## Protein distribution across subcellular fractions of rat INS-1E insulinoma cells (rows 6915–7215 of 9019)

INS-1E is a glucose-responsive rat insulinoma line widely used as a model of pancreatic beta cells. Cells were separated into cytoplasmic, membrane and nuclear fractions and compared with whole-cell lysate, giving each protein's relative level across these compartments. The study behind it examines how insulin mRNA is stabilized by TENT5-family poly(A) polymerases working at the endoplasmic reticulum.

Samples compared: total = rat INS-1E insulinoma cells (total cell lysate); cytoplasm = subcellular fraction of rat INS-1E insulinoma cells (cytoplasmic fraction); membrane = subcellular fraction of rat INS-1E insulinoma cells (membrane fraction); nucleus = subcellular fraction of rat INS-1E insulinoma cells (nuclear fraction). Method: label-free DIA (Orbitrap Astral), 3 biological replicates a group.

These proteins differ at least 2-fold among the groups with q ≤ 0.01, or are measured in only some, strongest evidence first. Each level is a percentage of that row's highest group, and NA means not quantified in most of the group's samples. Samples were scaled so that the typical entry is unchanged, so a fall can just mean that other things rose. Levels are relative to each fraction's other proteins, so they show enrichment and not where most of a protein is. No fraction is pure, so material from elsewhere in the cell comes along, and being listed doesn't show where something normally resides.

| symbol | total | cytoplasm | membrane | nucleus |
| --- | --- | --- | --- | --- |
| Itm2b | 37 | NA | 100 | 54 |
| Trub2 | 32 | NA | 100 | 30 |
| Dapk3 | 34 | 32 | 67 | 100 |
| Rnf169 | 28 | NA | 59 | 100 |
| Sec23a | 63 | 100 | 31 | 65 |
| Dnal1 | 27 | 100 | NA | NA |
| Spats2l | 52 | 33 | 100 | 73 |
| Ccdc9b | 28 | 100 | 37 | 64 |
| Atp8a2 | 30 | 19 | 55 | 100 |
| Tmem47 | 21 | NA | 17 | 100 |
| Dnajb14 | 42 | NA | 100 | 29 |
| Mxi1 | 18 | NA | 32 | 100 |
| Ptcd2 | 40 | NA | 100 | 47 |
| Rbm38 | 45 | 100 | 20 | 24 |
| Phkb | 31 | 100 | NA | NA |
| Adck5 | 45 | NA | 100 | 32 |
| Smg1 | 52 | 42 | 100 | 31 |
| Endog | 43 | NA | 100 | 28 |
| Shisa7 | 26 | NA | 44 | 100 |
| Mfsd4b4 | 37 | NA | 100 | 38 |
| Tfpt | 28 | 30 | 100 | 53 |
| Slc29a3 | 39 | NA | 100 | 26 |
| Mdp1 | 39 | 100 | NA | NA |
| Fv1 | 47 | 88 | 33 | 100 |
| Crppa | 30 | 100 | NA | NA |
| Rpl31 | 38 | 27 | 47 | 100 |
| C2cd2l | 45 | NA | 98 | 100 |
| Cep112 | 58 | 100 | 25 | 51 |
| C9orf72 | 58 | 36 | 100 | 25 |
| Taok1 | 80 | 74 | 100 | 33 |
| Mecom | 30 | NA | 59 | 100 |
| Mettl9 | 43 | NA | 100 | 45 |
| Fbxw17 | 31 | 100 | NA | NA |
| Sinhcaf | 26 | NA | 100 | 87 |
| Tbc1d2b | 51 | 100 | NA | 25 |
| Slc25a44 | 42 | NA | 100 | 31 |
| Dedd | 31 | 30 | 48 | 100 |
| Mrpl23 | 43 | NA | 100 | 48 |
| Mtbp | 41 | 34 | 74 | 100 |
| Arhgef10l | 29 | 100 | NA | NA |
| Tcaim | 38 | NA | 100 | 32 |
| Wdr55 | 66 | 33 | 100 | 51 |
| Mrpl10 | 31 | NA | 100 | 43 |
| Stk11ip | 41 | 21 | 100 | 51 |
| Elavl4 | 48 | 30 | 52 | 100 |
| Arhgap24 | 40 | 31 | 39 | 100 |
| Daam1 | 33 | NA | 53 | 100 |
| Bcl10 | 29 | 100 | NA | 23 |
| Tmppe | 39 | NA | 100 | 33 |
| Lhx2 | 20 | NA | NA | 100 |
| Acsf3 | 53 | NA | 100 | 32 |
| Ptcd1 | 39 | NA | 100 | 34 |
| Rex1bd | 25 | 100 | NA | NA |
| Cfap97 | 19 | NA | 23 | 100 |
| Pkmyt1 | 43 | NA | 100 | 28 |
| Itprip | 35 | NA | 100 | 33 |
| Selenot | 61 | NA | 100 | 42 |
| Rad51c | 55 | 100 | 27 | 43 |
| Tusc1 | 40 | 100 | NA | NA |
| Ggnbp2 | 51 | 36 | 76 | 100 |
| Akt3 | 36 | 100 | NA | NA |
| Immp2l | 32 | NA | 100 | 21 |
| Mrpl55 | 39 | NA | 100 | 49 |
| Ttc5 | 53 | 100 | 33 | 38 |
| Mcf2l | 95 | 100 | 90 | 33 |
| Arhgap6 | 31 | 100 | NA | 23 |
| Tgfbr1 | 36 | NA | 100 | 37 |
| Hivep2 | 37 | 100 | 23 | 24 |
| Armc10 | 40 | NA | 87 | 100 |
| Slc25a53 | 42 | NA | 100 | 40 |
| Colgalt1 | 46 | NA | 100 | 61 |
| Crlf3 | 38 | 100 | NA | NA |
| Ascc2 | 50 | 31 | 100 | 49 |
| Spata6 | 23 | NA | NA | 100 |
| Fam89b | 20 | 100 | 27 | NA |
| Dgka | 21 | 100 | NA | NA |
| Slc16a7 | 26 | NA | 42 | 100 |
| Nmd3 | 37 | 55 | 35 | 100 |
| Rpl15l3 | 48 | 26 | 55 | 100 |
| Garem1 | 31 | 100 | NA | NA |
| Ldaf1 | 46 | 29 | 100 | 29 |
| Lin9 | 48 | 29 | 100 | 39 |
| Rpusd1 | 29 | 100 | NA | NA |
| Mrpl47 | 44 | NA | 100 | 71 |
| Mest | 34 | NA | 100 | 52 |
| Selenow | 33 | 100 | NA | NA |
| Zfp2 | 26 | NA | 39 | 100 |
| Fastkd3 | 25 | NA | 57 | 100 |
| Osbpl11 | 90 | 100 | 100 | 34 |
| Pms1 | 70 | 100 | 42 | 32 |
| Pld2 | 28 | NA | 50 | 100 |
| Fam171a2 | 32 | NA | 36 | 100 |
| Timm10b | 29 | NA | 100 | 33 |
| Hscb | 79 | NA | 100 | 25 |
| Napb | 62 | 22 | 100 | 46 |
| Mrpl48 | 42 | NA | 100 | 74 |
| Ern1 | 41 | NA | 100 | 31 |
| Cldn12 | 27 | NA | 24 | 100 |
| Dzip3 | 42 | 36 | 71 | 100 |
| Mrpl21 | 47 | NA | 100 | 65 |
| Zfp764l1 | NA | NA | 19 | 100 |
| Dgkq | 32 | 100 | NA | NA |
| Arel1 | 47 | NA | 100 | 30 |
| Gng10 | 24 | NA | 51 | 100 |
| ENSRNOG00000067069 | 29 | 26 | 45 | 100 |
| Mtmr10 | 70 | 99 | 100 | 34 |
| Sgcb | 34 | NA | 100 | 32 |
| Axin1 | 27 | 28 | 36 | 100 |
| Btbd6 | 22 | NA | NA | 100 |
| Rabepk | 34 | 100 | NA | NA |
| Pcca | 71 | NA | 100 | 30 |
| H2bc18 | 29 | 45 | 17 | 100 |
| Ngrn | 33 | NA | 100 | 29 |
| Gtse1 | 71 | 100 | 48 | 32 |
| Psd3 | 58 | 100 | 43 | 31 |
| Spg11 | 57 | 100 | 69 | 30 |
| Arsa | 28 | NA | 100 | 21 |
| Mmp15 | 51 | 16 | 100 | 87 |
| Abcb9 | 38 | NA | 100 | 36 |
| Pus1 | 66 | 100 | 78 | 34 |
| Amer1 | 25 | NA | 38 | 100 |
| Syap1 | 67 | 100 | 21 | 15 |
| Slit2 | 35 | NA | 54 | 100 |
| Pde1b | 33 | 100 | NA | NA |
| Wscd1 | 25 | NA | 46 | 100 |
| Car10 | 39 | NA | 26 | 100 |
| Slc25a15 | 38 | NA | 100 | 32 |
| Zcchc18 | 72 | 24 | 100 | 79 |
| Abhd13 | 41 | NA | 100 | 30 |
| Zfp146 | 27 | NA | 51 | 100 |
| Pcif1 | 61 | 100 | 39 | 37 |
| Amer2 | 100 | 86 | 91 | 26 |
| Rpl39 | 28 | 26 | 49 | 100 |
| Atp6v1a | 52 | 100 | 31 | 90 |
| Cacna1b | 33 | NA | 54 | 100 |
| Zfpm2 | 37 | 36 | 70 | 100 |
| Zkscan1 | 42 | 32 | 58 | 100 |
| Nhs | 21 | NA | 33 | 100 |
| Rdh13 | 36 | NA | 100 | 35 |
| Rab3b | 55 | 29 | 100 | 71 |
| Hnf4g | 22 | NA | 35 | 100 |
| Capsl | 39 | 100 | 14 | 19 |
| Mad2l2 | 27 | 36 | NA | 100 |
| Ryr2 | 40 | 39 | 100 | 35 |
| Hdac7 | 33 | 100 | NA | NA |
| Inpp5k | 61 | NA | 100 | 44 |
| Nfx1 | 39 | 34 | 43 | 100 |
| Fbxo10 | 44 | 83 | 35 | 100 |
| Dtl | 50 | 100 | 31 | 70 |
| Sox9 | 23 | 100 | 22 | NA |
| Gas2l3 | 27 | NA | 100 | 65 |
| Epm2a | 41 | 100 | NA | 33 |
| Kptn | 56 | 100 | 29 | 94 |
| Diablo | 19 | NA | 100 | 14 |
| Bnip3l | 29 | NA | 95 | 100 |
| Elovl2 | 45 | NA | 100 | 29 |
| Caskin1 | 77 | 100 | 60 | 33 |
| Cyp4f5 | 44 | NA | 100 | 31 |
| Rnf11 | 19 | NA | 35 | 100 |
| Khk | 31 | 100 | NA | NA |
| Stard3nl | 48 | NA | 100 | 31 |
| Rad9a | 58 | 100 | 34 | 34 |
| Mmd | 34 | 100 | 31 | NA |
| Dolk | 30 | NA | 100 | 29 |
| Cdk5rap1 | 36 | NA | 100 | 34 |
| Nprl3 | 37 | 56 | 29 | 100 |
| Cdc27 | 66 | 86 | 100 | 33 |
| Pcnx3 | 32 | NA | 55 | 100 |
| Ccdc85b | 18 | 100 | NA | 39 |
| Cnot9 | 62 | 27 | 100 | 64 |
| Slc17a5 | 30 | NA | 100 | 29 |
| Zfp608 | 30 | NA | 47 | 100 |
| Vps54 | 53 | 71 | 100 | 33 |
| Mocs1 | 35 | NA | 100 | 26 |
| Rad18 | 51 | 33 | 100 | 36 |
| Kcnh2 | 33 | NA | 72 | 100 |
| Pitpnm2 | 52 | 50 | 100 | 36 |
| Marchf5 | 57 | NA | 100 | 45 |
| Bcs1l | 71 | NA | 100 | 30 |
| Dgkz | 48 | 100 | 40 | 36 |
| Mnt | 44 | 32 | 100 | 32 |
| Pnrc1 | 30 | 42 | 32 | 100 |
| Lsm11 | 28 | 30 | 32 | 100 |
| Osbp2 | 32 | 100 | NA | NA |
| Tha1 | 54 | NA | 100 | 32 |
| Adat2 | 29 | 100 | NA | NA |
| ENSRNOG00000066096 | 16 | NA | NA | 100 |
| Kdm4a | 46 | 35 | 63 | 100 |
| Chst11 | 47 | NA | 95 | 100 |
| Phykpl | 25 | 100 | NA | NA |
| Thada | 35 | 100 | NA | NA |
| Sp3 | 44 | 28 | 78 | 100 |
| Sh3yl1 | 21 | NA | 30 | 100 |
| Mfhas1 | 48 | 100 | 28 | 33 |
| Dram2 | 28 | NA | 100 | 55 |
| Pmpca | 60 | NA | 100 | 44 |
| Gprasp1 | 52 | 100 | 37 | 94 |
| Usp53 | 30 | NA | 37 | 100 |
| Pip5k1b | 62 | 100 | 45 | 28 |
| Trmt13 | 33 | 100 | NA | NA |
| Asic1 | 30 | NA | 100 | 52 |
| Rab24 | 100 | 76 | 36 | 50 |
| Nr1h2 | 50 | 31 | 100 | 38 |
| Klhl20 | 54 | 42 | 24 | 100 |
| Vps26b | 49 | 35 | 100 | 32 |
| Itpkc | 41 | 100 | NA | 24 |
| Dgkd | 69 | 100 | 50 | 31 |
| Dynll1 | 45 | 86 | 30 | 100 |
| Sppl3 | 36 | NA | 100 | 27 |
| Sting1 | 61 | NA | 100 | 27 |
| Idnk | 26 | 100 | NA | NA |
| Znf48 | 37 | NA | 71 | 100 |
| Rhbdf2 | 35 | NA | 66 | 100 |
| RT1-M3-1 | 34 | NA | 100 | NA |
| Mrpl38 | 48 | NA | 100 | 52 |
| Babam2 | 52 | 100 | 39 | 28 |
| Zfpm1 | 71 | 86 | 100 | 26 |
| Mrpl20 | 46 | NA | 100 | 70 |
| Cryl1 | 30 | 100 | NA | NA |
| Zhx2 | 63 | 34 | 98 | 100 |
| Rhob | 100 | 32 | 99 | 77 |
| Dmac2l | 42 | NA | 100 | 17 |
| Ucp2 | 26 | NA | 49 | 100 |
| Kiaa0930 | 42 | 100 | 31 | 43 |
| Edc3 | 44 | 54 | 31 | 100 |
| Fam168a | 100 | 89 | 29 | 43 |
| Fam53c | 24 | 100 | NA | NA |
| Apaf1 | 37 | 100 | NA | NA |
| Cenpf | 50 | 39 | 100 | 52 |
| Eif4g3 | 87 | 100 | 87 | 33 |
| Inpp5a | 54 | 33 | 78 | 100 |
| Derl3 | 44 | NA | 100 | 32 |
| Plppr4 | 76 | 23 | 100 | 94 |
| Msi2 | 49 | 31 | 100 | 95 |
| Mark1 | 36 | 57 | 34 | 100 |
| Znf57l | 20 | NA | NA | 100 |
| Msh6 | 49 | 57 | 100 | 33 |
| Cramp1 | 29 | NA | 54 | 100 |
| Gmeb1 | 61 | 26 | 100 | 66 |
| Gtf2h1 | 34 | NA | 63 | 100 |
| Rps3 | 40 | 36 | 52 | 100 |
| Neo1 | 39 | NA | 57 | 100 |
| Tfb1m | 35 | NA | 100 | 61 |
| Coa3 | 59 | NA | 100 | 40 |
| Slc35c2 | 57 | NA | 100 | 36 |
| Hoxc6 | 17 | NA | NA | 100 |
| Zfp629 | 41 | 33 | 59 | 100 |
| Mrpl28 | 51 | NA | 100 | 48 |
| Gtf2h3 | 39 | NA | 68 | 100 |
| Sar1b | 100 | 62 | 16 | 20 |
| Ralgps1 | 47 | 100 | 27 | 27 |
| Abca3 | 34 | NA | 100 | 34 |
| Kndc1 | 42 | 100 | 21 | 25 |
| Immp1l | 44 | NA | 100 | 24 |
| Fah | 30 | 100 | NA | NA |
| Unc79 | 48 | 100 | 36 | 92 |
| Elac1 | 29 | 100 | NA | NA |
| Rpl22 | 50 | 31 | 78 | 100 |
| Porcn | 34 | NA | 100 | 47 |
| Lto1 | 19 | 100 | NA | NA |
| Sfxn3 | 38 | NA | 100 | 81 |
| Washc3 | 58 | 100 | 82 | 19 |
| Ccp110 | 34 | 52 | 34 | 100 |
| Tmem147 | 28 | NA | 100 | 37 |
| Cltb | 38 | 78 | 29 | 100 |
| Slc36a1 | 69 | NA | 100 | 42 |
| Cnot3 | 56 | 29 | 100 | 64 |
| Klhl12 | 52 | 98 | 32 | 100 |
| B4galt6 | 33 | NA | 66 | 100 |
| Marcksl1 | 38 | 100 | 43 | 23 |
| Mea1 | 30 | 100 | NA | NA |
| Card10 | 33 | 44 | 24 | 100 |
| Coq10b | 32 | NA | 100 | 29 |
| Fam136a | 64 | NA | 100 | 18 |
| Brsk1 | 78 | 100 | 89 | 28 |
| Tmem190 | 35 | NA | 100 | 57 |
| Ubac2 | 35 | NA | 100 | 41 |
| Slc25a23 | 40 | NA | 100 | 40 |
| Btbd3 | 27 | 23 | NA | 100 |
| Pex1 | 49 | 36 | 100 | 35 |
| Hpcal4 | 22 | 100 | NA | NA |
| Anapc10 | 57 | 100 | 79 | 31 |
| Gatc | 35 | NA | 100 | 16 |
| Kif19 | 22 | NA | 41 | 100 |
| Top3b | 55 | 32 | 88 | 100 |
| Rexo1 | 37 | NA | 100 | 53 |
| Znf574 | 39 | 38 | 33 | 100 |
| Cnot8 | 52 | 23 | 82 | 100 |
| Cnot4 | 62 | 100 | 49 | 33 |
| Erich1 | 33 | 32 | 54 | 100 |
| Frmd4b | 73 | 100 | 32 | 69 |
| Rnf34 | 88 | 100 | 33 | 32 |
| Tepsin | 41 | 100 | 18 | 29 |
| Slc9a1 | 42 | NA | 66 | 100 |
| Rps26 | 30 | 25 | 36 | 100 |
| R3hcc1 | 33 | 100 | NA | NA |
| Ipo5 | 57 | 100 | 34 | 35 |
| Abcb4 | 39 | NA | 54 | 100 |
| Tesk1 | 49 | 28 | 100 | 45 |
| Tmem179b | 60 | 20 | 100 | 23 |
| Kif3c | 54 | 100 | 34 | 32 |